**Microglia sorted from mouse brain after young-adult alcohol exposure and AAV-delivered human P301L tau**

Male and female C57BL/6 mice aged 8–10 weeks received either a 10-day chronic-plus-binge ethanol regimen or a control diet. A month later, an adeno-associated viral vector carrying human tau with the P301L mutation, or an empty control vector, was delivered to the brain. P301L is a frontotemporal dementia mutation that makes tau prone to aggregate, so the model mimics tauopathy. About three months after the vector, microglia were isolated from the brain by cell sorting as CD11b-positive, CD45-intermediate cells and profiled by label-free proteomics. Alcohol is usually thought to prime microglia for exaggerated inflammatory responses to later stimuli, but in this study prior alcohol instead blunted the microglial response to tau.

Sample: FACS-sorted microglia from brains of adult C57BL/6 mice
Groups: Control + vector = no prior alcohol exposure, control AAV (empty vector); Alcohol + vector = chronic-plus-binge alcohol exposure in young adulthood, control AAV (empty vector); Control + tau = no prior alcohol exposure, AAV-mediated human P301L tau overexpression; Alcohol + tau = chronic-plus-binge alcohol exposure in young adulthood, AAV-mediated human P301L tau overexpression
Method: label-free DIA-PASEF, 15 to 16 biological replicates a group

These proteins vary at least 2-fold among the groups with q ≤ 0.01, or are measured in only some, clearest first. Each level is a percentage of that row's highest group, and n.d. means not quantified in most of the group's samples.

Ifi204 (Interferon-activable protein 204) [P0DOV2]: Control + vector = 30, Alcohol + vector = 25, Control + tau = 100, Alcohol + tau = 65; H2-K1 (H-2 class I histocompatibility antigen, K-B alpha chain) [P01901]: Control + vector = 35, Alcohol + vector = 34, Control + tau = 100, Alcohol + tau = 52; Stat1 (Signal transducer and activator of transcription 1) [P42225]: Control + vector = 31, Alcohol + vector = 30, Control + tau = 100, Alcohol + tau = 50; Gbp2 (Guanylate-binding protein 2) [Q9Z0E6]: Control + vector = 34, Alcohol + vector = 34, Control + tau = 100, Alcohol + tau = 59; Cmpk2 (UMP-CMP kinase 2, mitochondrial) [Q3U5Q7]: Control + vector = 34, Alcohol + vector = 38, Control + tau = 100, Alcohol + tau = 58; Lgals3 (Galectin-3) [P16110]: Control + vector = 45, Alcohol + vector = 37, Control + tau = 100, Alcohol + tau = 81; Tapbp (Tapasin) [Q9R233]: Control + vector = 41, Alcohol + vector = 47, Control + tau = 100, Alcohol + tau = 67; H2-D1 (H-2 class I histocompatibility antigen, D-B alpha chain) [P01899]: Control + vector = 42, Alcohol + vector = 43, Control + tau = 100, Alcohol + tau = 65; Ftl1 (Ferritin light chain 1) [P29391]: Control + vector = 47, Alcohol + vector = 44, Control + tau = 100, Alcohol + tau = 59; Lgals3bp (Galectin-3-binding protein) [Q07797]: Control + vector = 49, Alcohol + vector = 51, Control + tau = 100, Alcohol + tau = 63.

The proteins that vary form an interferon-stimulated and antigen-presentation module: Ifi204, Stat1, Gbp2 and Cmpk2, together with MHC class I chains (H2-K1, H2-D1) and the peptide-loading chaperone tapasin. All of them peak in tau-injected mice without prior alcohol, while tau-injected mice with prior alcohol reach only about half to four-fifths of that level. Galectin-3 and its binding protein, which mark disease-associated microglia, follow the same pattern.